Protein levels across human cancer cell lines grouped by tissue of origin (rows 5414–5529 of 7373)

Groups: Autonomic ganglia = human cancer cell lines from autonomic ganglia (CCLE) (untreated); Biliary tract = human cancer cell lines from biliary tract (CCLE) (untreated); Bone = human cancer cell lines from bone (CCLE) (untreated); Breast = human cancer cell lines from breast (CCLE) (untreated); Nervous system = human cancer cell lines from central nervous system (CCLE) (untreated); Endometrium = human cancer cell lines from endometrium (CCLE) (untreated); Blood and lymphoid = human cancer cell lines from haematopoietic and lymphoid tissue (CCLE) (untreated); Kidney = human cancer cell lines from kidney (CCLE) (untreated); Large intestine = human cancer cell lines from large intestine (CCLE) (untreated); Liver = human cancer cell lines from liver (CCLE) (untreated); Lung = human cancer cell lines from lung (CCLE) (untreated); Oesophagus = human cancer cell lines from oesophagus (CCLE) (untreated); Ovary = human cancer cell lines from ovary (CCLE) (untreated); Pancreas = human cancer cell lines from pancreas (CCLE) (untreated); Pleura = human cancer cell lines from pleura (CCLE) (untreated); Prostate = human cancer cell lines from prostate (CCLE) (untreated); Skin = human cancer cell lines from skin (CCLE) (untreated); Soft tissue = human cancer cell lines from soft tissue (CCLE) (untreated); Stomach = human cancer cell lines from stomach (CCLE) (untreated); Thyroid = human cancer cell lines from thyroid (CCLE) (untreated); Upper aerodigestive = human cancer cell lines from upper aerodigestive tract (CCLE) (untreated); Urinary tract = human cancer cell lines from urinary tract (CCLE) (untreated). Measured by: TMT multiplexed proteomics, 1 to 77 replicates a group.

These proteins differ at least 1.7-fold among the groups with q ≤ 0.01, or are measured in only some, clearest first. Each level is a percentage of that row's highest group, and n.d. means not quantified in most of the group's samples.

Symbol	Accession	Description	Autonomic ganglia	Biliary tract	Bone	Breast	Nervous system	Endometrium	Blood and lymphoid	Kidney	Large intestine	Liver	Lung	Oesophagus	Ovary	Pancreas	Pleura	Prostate	Skin	Soft tissue	Stomach	Thyroid	Upper aerodigestive	Urinary tract
SLC16A1	P53985	Monocarboxylate transporter 1	27	100	45	34	55	56	38	49	57	45	46	61	48	41	43	25	35	70	64	44	88	47
F8	P00451	Coagulation factor VIII	59	67	42	54	49	63	29	61	67	60	54	28	55	69	85	56	67	45	42	25	73	100
SYVN1	Q86TM6	E3 ubiquitin-protein ligase synoviolin	44	31	57	62	69	43	52	44	50	64	56	51	60	69	61	53	55	48	63	73	100	53
AACS	Q86V21	Acetoacetyl-CoA synthetase	66	75	32	85	68	64	67	100	86	56	61	46	52	71	95	60	72	76	83	59	53	44
COX5B	P10606	Cytochrome c oxidase subunit 5B, mitochondrial	49	100	54	54	50	73	73	45	59	53	58	65	61	65	38	76	56	42	58	31	75	59
DYRK1A	Q13627	Dual specificity tyrosine-phosphorylation-regulated kinase 1A	n.d.	75	53	66	60	56	100	65	64	57	59	57	55	57	57	60	66	54	61	63	51	59
QRICH1	Q2TAL8	Transcriptional regulator QRICH1	49	54	57	65	64	67	100	58	69	59	64	68	82	61	77	58	68	81	79	65	51	79
NFYC	Q13952	Nuclear transcription factor Y subunit gamma	65	43	100	76	60	95	95	60	79	75	79	84	72	72	60	83	66	73	75	62	67	93
HACD1	B0YJ81	Very-long-chain (3R)-3-hydroxyacyl-CoA dehydratase 1	52	n.d.	n.d.	n.d.	66	n.d.	n.d.	n.d.	n.d.	n.d.	77	58	n.d.	n.d.	n.d.	24	n.d.	100	44	43	60	n.d.
BAZ2B	Q9UIF8	Bromodomain adjacent to zinc finger domain protein 2B	n.d.	n.d.	79	58	68	77	51	51	85	67	76	81	77	77	43	58	66	74	73	93	100	78
PCNA	P12004	Proliferating cell nuclear antigen	51	73	70	60	53	63	100	51	62	53	57	69	61	56	42	80	60	59	62	52	50	78
BCKDK	O14874	Branched-chain alpha-ketoacid dehydrogenase kinase	74	100	39	50	43	49	37	55	36	46	41	45	52	46	39	75	42	65	40	37	49	44
AHCYL2	Q96HN2	Adenosylhomocysteinase 3	40	100	76	82	90	75	68	92	68	61	73	64	72	63	60	98	94	79	84	91	62	54
RAB28	P51157	Ras-related protein Rab-28	77	n.d.	63	66	61	76	97	100	61	66	64	48	54	61	40	61	78	92	n.d.	65	39	65
ANKRD39	Q53RE8	Ankyrin repeat domain-containing protein 39	n.d.	n.d.	62	n.d.	63	57	100	n.d.	n.d.	n.d.	n.d.	57	46	n.d.	73	76	n.d.	45	n.d.	20	43	n.d.
PDCD2L	Q9BRP1	Programmed cell death protein 2-like	87	45	77	73	45	72	100	55	73	51	67	82	70	56	67	61	56	64	79	57	53	44
SLC25A6	P12236	ADP/ATP translocase 3	67	100	65	63	96	54	49	50	66	62	71	49	62	66	75	73	82	66	64	79	77	73
PPP6R2	O75170	Serine/threonine-protein phosphatase 6 regulatory subunit 2	45	62	100	66	72	47	97	83	74	83	65	62	62	64	81	73	84	75	82	79	60	62
ABI2	Q9NYB9	Abl interactor 2	64	39	100	47	67	72	34	42	48	43	46	44	55	51	54	45	59	75	35	48	38	60
KIF18B	Q86Y91	Kinesin-like protein KIF18B	83	45	88	68	57	100	90	37	64	80	71	75	64	69	24	48	56	60	61	29	68	77
CHCHD2	Q9Y6H1	Coiled-coil-helix-coiled-coil-helix domain-containing protein 2	66	30	43	68	62	74	95	67	86	76	71	72	63	59	45	100	62	61	69	24	91	74
ARL6IP1	Q15041	ADP-ribosylation factor-like protein 6-interacting protein 1	n.d.	n.d.	65	72	72	70	48	100	56	52	63	62	73	67	63	56	54	60	53	58	70	81
SSR4	P51571	Translocon-associated protein subunit delta	86	69	85	80	98	86	48	79	67	88	83	77	85	75	61	81	78	87	90	94	100	71
NEIL2	Q969S2	Endonuclease 8-like 2	84	55	98	52	54	90	63	42	66	39	64	48	56	54	79	82	86	100	59	41	38	49
IFT81	Q8WYA0	Intraflagellar transport protein 81 homolog	85	n.d.	68	90	77	77	55	76	74	75	73	59	74	73	25	80	86	91	66	100	54	58
RB1CC1	Q8TDY2	RB1-inducible coiled-coil protein 1	61	86	56	52	77	43	58	61	43	49	58	59	54	58	91	43	60	52	50	100	56	69
CSNK1G3	Q9Y6M4	Casein kinase I isoform gamma-3	100	59	41	51	53	44	37	42	53	48	51	48	55	56	61	42	46	60	62	53	58	50
GID8	Q9NWU2	Glucose-induced degradation protein 8 homolog	75	74	85	76	66	100	61	46	56	58	66	83	71	62	62	67	72	63	59	49	72	79
GLO1	Q04760	Lactoylglutathione lyase	100	46	54	58	44	63	92	60	48	56	51	54	53	52	59	77	71	79	65	39	40	68
GHDC	Q8N2G8	GH3 domain-containing protein	75	88	39	71	100	74	70	63	82	80	70	59	64	86	38	79	97	46	91	92	64	58
MON2	Q7Z3U7	Protein MON2 homolog	49	51	57	74	63	47	64	100	54	71	69	54	68	53	86	70	71	87	66	95	54	54
CDK1	P06493	Cyclin-dependent kinase 1	84	65	53	80	47	52	100	72	57	78	58	59	60	61	46	58	51	69	52	59	45	67
NCKAP5L	Q9HCH0	Nck-associated protein 5-like	62	n.d.	61	60	59	41	100	60	54	53	59	42	55	53	54	41	66	60	52	38	51	59
USF2	Q15853	Upstream stimulatory factor 2	61	57	93	74	54	65	100	44	69	61	61	77	67	69	43	94	62	59	74	63	68	70
KBTBD2	Q8IY47	Kelch repeat and BTB domain-containing protein 2	66	n.d.	48	64	79	70	52	73	60	63	68	71	72	69	72	74	100	63	77	96	58	63
MMACHC	Q9Y4U1	Cyanocobalamin reductase / alkylcobalamin dealkylase	100	n.d.	63	53	39	62	91	42	48	62	52	39	33	42	65	59	48	44	50	44	40	44
TOMM34	Q15785	Mitochondrial import receptor subunit TOM34	32	45	43	54	50	47	89	53	68	51	63	57	52	56	100	64	66	50	60	79	59	61
ABCC5	O15440	ATP-binding cassette sub-family C member 5	n.d.	n.d.	73	69	46	56	40	47	43	72	51	72	68	57	n.d.	46	65	48	44	n.d.	100	65
SNTA1	Q13424	Alpha-1-syntrophin	38	n.d.	67	64	93	81	37	70	33	n.d.	61	n.d.	68	48	n.d.	71	53	100	28	55	40	74
CCDC86	Q9H6F5	Coiled-coil domain-containing protein 86	83	43	100	63	43	76	87	45	68	88	67	78	54	67	57	72	65	66	60	45	81	70
UBXN6	Q9BZV1	UBX domain-containing protein 6	78	60	65	64	72	51	76	89	59	47	60	53	49	55	68	100	75	49	68	72	48	58
TIMM10	P62072	Mitochondrial import inner membrane translocase subunit Tim10	68	73	98	66	53	72	79	36	61	80	72	79	74	68	51	100	60	51	71	55	66	67
BMS1	Q14692	Ribosome biogenesis protein BMS1 homolog	37	89	54	54	55	66	44	57	61	68	60	69	68	60	100	51	59	67	64	60	75	67
PI4KA	J3KN10		25	80	43	72	82	59	56	71	54	67	63	70	76	67	65	68	70	68	59	100	94	63
FGGY	Q96C11	FGGY carbohydrate kinase domain-containing protein	26	n.d.	33	n.d.	n.d.	n.d.	n.d.	86	n.d.	n.d.	48	n.d.	54	n.d.	100	48	50	40	35	44	n.d.	n.d.
ARHGEF7	Q14155	Rho guanine nucleotide exchange factor 7	91	51	58	78	59	68	100	87	90	69	64	75	71	66	85	67	87	70	78	61	60	76
IDE	P14735	Insulin-degrading enzyme	40	68	49	58	69	56	70	100	71	66	57	52	58	49	48	53	58	62	82	58	47	46
COG7	P83436	Conserved oligomeric Golgi complex subunit 7	50	51	54	81	68	57	65	100	81	64	63	56	58	66	86	67	69	62	90	92	66	55
DLST	P36957	Dihydrolipoyllysine-residue succinyltransferase component of 2-oxoglutarate dehydrogenase complex, mitochondrial	71	93	81	57	49	71	53	39	58	55	66	80	70	66	71	74	55	51	59	59	100	68
ALG14	Q96F25	UDP-N-acetylglucosamine transferase subunit ALG14	n.d.	n.d.	n.d.	67	69	n.d.	38	n.d.	76	71	64	68	64	71	96	100	57	59	61	57	74	61
SCRIB	Q14160	Protein scribble homolog	64	56	100	58	43	66	42	41	47	47	50	60	72	51	66	64	44	51	60	36	39	48
PTPRU	Q92729	Receptor-type tyrosine-protein phosphatase U	n.d.	n.d.	39	n.d.	57	56	n.d.	n.d.	n.d.	n.d.	n.d.	100	n.d.	n.d.	n.d.	n.d.	n.d.	88	72	36	n.d.	n.d.
PSME3	P61289	Proteasome activator complex subunit 3	85	100	44	50	60	59	63	60	61	63	64	66	55	63	73	53	77	63	62	63	62	66
ZNF654	Q8IZM8	Zinc finger protein 654	n.d.	58	100	63	75	68	91	47	62	60	62	82	66	61	44	61	84	68	70	88	72	86
BORCS8	Q96FH0	BLOC-1-related complex subunit 8	52	92	62	67	64	68	100	57	58	65	60	68	59	54	39	72	63	49	57	23	56	64
MRGBP	Q9NV56	MRG/MORF4L-binding protein	83	44	65	66	47	62	100	52	70	64	63	80	61	70	45	63	57	50	65	42	57	61
ULBP1	Q9BZM6	UL16-binding protein 1	n.d.	61	100	n.d.	55	88	34	n.d.	63	n.d.	n.d.	n.d.	54	40	33	n.d.	n.d.	86	54	32	66	42
TTC7A	Q9ULT0	Tetratricopeptide repeat protein 7A	58	70	27	72	67	47	72	85	61	91	62	92	85	82	63	42	50	51	65	64	100	60
ELP1	O95163	Elongator complex protein 1	52	37	62	68	60	60	77	69	69	71	66	63	53	53	100	44	68	69	69	99	54	53
STAMBP	O95630	STAM-binding protein	100	66	61	72	71	60	86	99	73	58	74	55	63	71	84	62	77	62	69	43	57	54
NOC3L	Q8WTT2	Nucleolar complex protein 3 homolog	60	100	49	41	58	65	43	59	55	68	59	51	68	59	93	49	65	60	61	59	69	49
BTN3A3	O00478	Butyrophilin subfamily 3 member A3	73	75	41	56	76	28	39	100	32	40	45	44	45	64	43	56	53	44	39	40	83	54
TNK2	Q07912	Activated CDC42 kinase 1	n.d.	80	86	81	100	56	72	58	66	52	69	71	67	87	96	98	77	99	74	26	74	83
NUP153	P49790	Nuclear pore complex protein Nup153	91	51	100	58	51	68	87	50	53	62	67	81	67	62	38	70	53	58	57	39	77	83
HSPA5	P11021	Endoplasmic reticulum chaperone BiP	89	43	68	66	91	94	61	51	66	82	66	79	68	83	79	84	75	81	74	64	100	95
WDR44	Q5JSH3	WD repeat-containing protein 44	52	47	49	77	65	45	67	79	64	45	58	53	55	52	100	77	53	36	69	97	50	61
SLC35C1	Q96A29	GDP-fucose transporter 1	n.d.	67	40	47	47	35	31	39	67	49	45	34	49	56	100	n.d.	42	58	54	79	53	41
ATP13A2	Q9NQ11	Polyamine-transporting ATPase 13A2	34	93	67	59	77	63	41	49	68	71	66	55	60	74	90	58	78	89	62	100	60	77
PPP6C	O00743	Serine/threonine-protein phosphatase 6 catalytic subunit	51	54	78	74	58	51	100	73	70	67	61	65	70	55	88	57	77	63	72	88	59	61
SSR1	P43307	Translocon-associated protein subunit alpha	56	50	100	60	86	93	48	57	60	83	71	65	68	68	55	62	76	68	75	67	97	73
GABPA	Q06546	GA-binding protein alpha chain	64	64	76	73	62	72	100	67	72	66	71	70	68	74	63	72	68	71	74	69	57	84
USP5	P45974	Ubiquitin carboxyl-terminal hydrolase 5	76	72	81	80	66	66	100	93	83	69	81	58	70	60	79	77	71	73	64	50	53	66
TBL1X	O60907	F-box-like/WD repeat-containing protein TBL1X	71	60	100	69	65	89	98	87	63	74	78	87	75	71	54	87	63	69	62	62	66	72
PHRF1	Q9P1Y6	PHD and RING finger domain-containing protein 1	90	42	72	57	59	83	87	74	77	74	66	71	66	74	53	100	66	62	68	45	90	72
SAT2	Q96F10	Thialysine N-epsilon-acetyltransferase	43	n.d.	49	49	100	45	36	89	47	75	47	n.d.	42	n.d.	67	41	63	58	68	n.d.	48	46
SLC30A6	Q6NXT4	Zinc transporter 6	76	96	83	86	100	60	54	98	73	76	88	69	82	89	88	73	79	81	85	72	82	95
CDC42EP3	Q9UKI2	Cdc42 effector protein 3	100	21	26	40	77	26	33	45	31	19	41	36	45	33	98	32	61	68	24	37	52	42
SUN2	Q9UH99	SUN domain-containing protein 2	30	62	47	54	73	58	48	74	46	68	48	63	48	54	38	50	75	76	64	94	85	100
OPTN	Q96CV9	Optineurin	53	30	30	50	47	28	47	95	42	43	40	30	39	52	100	31	41	43	50	56	36	58
CUX1	P39880	Homeobox protein cut-like 1	74	74	75	68	64	97	61	62	57	55	72	100	72	66	46	96	65	57	60	36	84	65
RPL26L1	Q9UNX3	Ribosomal protein uL24-like	n.d.	n.d.	n.d.	48	52	n.d.	42	77	43	37	46	30	59	47	75	46	49	35	53	100	29	40
OSBPL2	Q9H1P3	Oxysterol-binding protein-related protein 2	43	70	46	93	73	64	68	86	92	75	64	63	71	83	80	78	72	58	100	98	70	74
AP5S1	Q9NUS5	AP-5 complex subunit sigma-1	44	43	67	71	82	52	88	57	71	69	71	61	63	77	100	40	84	54	69	72	69	74
PRKAG2	Q9UGJ0	5'-AMP-activated protein kinase subunit gamma-2	57	43	39	49	60	42	40	100	49	54	52	41	51	39	87	37	44	53	50	60	42	43
POLR1A	O95602	DNA-directed RNA polymerase I subunit RPA1	53	100	63	49	61	60	48	55	62	61	60	65	58	60	64	52	73	59	63	48	63	46
LMAN1	P49257	Protein ERGIC-53	50	66	84	53	83	61	41	75	42	58	65	46	58	57	77	54	55	80	65	100	60	59
BSG	P35613	Basigin	53	86	56	51	95	69	47	92	61	57	62	88	73	76	75	60	48	61	61	62	100	79
PARP14	Q460N5	Protein mono-ADP-ribosyltransferase PARP14	63	76	57	71	86	44	57	80	68	54	52	69	72	100	59	40	57	45	68	76	100	80
RPS29	P62273	Small ribosomal subunit protein uS14	76	50	76	67	66	60	100	79	81	75	71	65	72	77	73	69	84	86	83	90	70	75
POLR2G	P62487	DNA-directed RNA polymerase II subunit RPB7	85	74	99	64	61	100	76	53	71	73	77	82	69	80	50	65	63	73	62	53	77	79
DIDO1	Q9BTC0	Death-inducer obliterator 1	91	76	91	64	59	94	66	57	78	76	69	100	66	71	44	91	69	68	64	50	93	73
RBM45	Q8IUH3	RNA-binding protein 45	72	72	100	61	60	83	57	49	56	67	68	85	65	56	52	65	59	68	52	43	75	66
NPLOC4	Q8TAT6	Nuclear protein localization protein 4 homolog	100	65	86	75	95	76	61	82	56	67	78	75	70	66	95	84	77	79	60	76	70	74
SDR39U1	Q9NRG7	Epimerase family protein SDR39U1	86	36	74	68	47	97	53	48	71	73	70	54	88	71	54	100	57	67	81	53	65	57
QNG1	Q5T6V5	Queuosine 5'-phosphate N-glycosylase/hydrolase	52	43	46	35	21	41	42	60	50	59	49	31	34	41	65	49	39	30	100	45	31	35
G6PC3	Q9BUM1	Glucose-6-phosphatase 3	49	100	31	38	52	43	31	57	35	37	41	30	38	40	42	n.d.	52	61	33	34	n.d.	54
SIKE1	Q9BRV8	Suppressor of IKBKE 1	57	57	52	64	59	72	100	53	64	54	67	76	66	72	47	75	61	60	74	46	75	81
YJU2B	P13994	Probable splicing factor YJU2B	94	80	74	84	59	67	100	n.d.	70	99	76	80	73	58	n.d.	88	87	62	74	48	79	57
ERCC5	P28715	DNA excision repair protein ERCC-5	51	100	50	52	44	39	50	73	70	44	47	53	48	54	61	37	49	40	51	43	68	68
DSCC1	Q9BVC3	Sister chromatid cohesion protein DCC1	65	81	68	58	50	85	75	56	69	50	58	100	72	68	41	70	61	56	57	37	60	70
PYGL	P06737	Glycogen phosphorylase, liver form	30	28	25	34	42	24	26	51	43	56	47	41	54	37	88	22	68	50	30	100	40	56
NUP37	Q8NFH4	Nucleoporin Nup37	89	55	100	55	58	86	70	58	62	71	69	84	64	70	53	77	57	67	56	51	85	70
SLC30A9	Q6PML9	Proton-coupled zinc antiporter SLC30A9, mitochondrial	74	91	57	63	74	59	42	57	70	52	64	48	57	54	68	74	63	67	53	100	60	57
QTRT2	Q9H974	Queuine tRNA-ribosyltransferase accessory subunit 2	39	100	48	46	37	44	51	41	55	45	43	44	46	43	45	39	52	60	45	56	50	41
TEFM	Q96QE5	Transcription elongation factor, mitochondrial	25	100	33	39	38	41	36	52	44	49	46	43	42	41	47	47	39	40	47	36	64	41
WASHC5	Q12768	WASH complex subunit 5	39	50	36	54	74	43	48	73	59	55	54	41	51	49	100	42	60	55	59	90	50	43
ZNF114	Q8NC26	Zinc finger protein 114	n.d.	32	54	33	19	52	36	24	30	n.d.	35	n.d.	100	n.d.	25	75	n.d.	61	35	n.d.	98	44
ABCB10	Q9NRK6	ATP-binding cassette sub-family B member 10, mitochondrial	25	100	24	31	33	32	39	30	40	42	34	30	33	40	34	27	36	32	31	32	41	34
RBL1	P28749	Retinoblastoma-like protein 1	28	n.d.	85	65	55	60	77	45	51	54	61	75	60	66	50	63	69	59	56	70	48	100
TSNAX	Q99598	Translin-associated protein X	69	100	71	66	51	64	78	85	72	70	64	55	65	62	73	51	86	74	71	66	49	52
GPATCH8	Q9UKJ3	G patch domain-containing protein 8	97	67	78	69	58	100	91	60	81	67	74	96	79	86	55	88	75	62	87	44	85	95
ZBTB4	Q9P1Z0	Zinc finger and BTB domain-containing protein 4	n.d.	100	27	48	n.d.	57	30	58	42	59	46	n.d.	44	67	53	n.d.	48	38	59	n.d.	92	70
RPP38	P78345	Ribonuclease P protein subunit p38	30	100	29	43	38	37	36	41	43	38	43	43	45	48	47	34	40	47	48	69	47	38
RNF6	Q9Y252	E3 ubiquitin-protein ligase RNF6	48	n.d.	n.d.	44	42	66	46	n.d.	54	n.d.	42	n.d.	43	59	48	72	n.d.	n.d.	n.d.	26	100	58
SLC25A12	O75746	Electrogenic aspartate/glutamate antiporter SLC25A12, mitochondrial	49	100	50	70	95	73	63	71	78	81	82	71	92	80	87	58	90	91	75	92	89	61
WDR43	Q15061	WD repeat-containing protein 43	48	88	60	51	51	69	51	50	57	75	63	74	63	62	100	59	56	68	57	61	68	51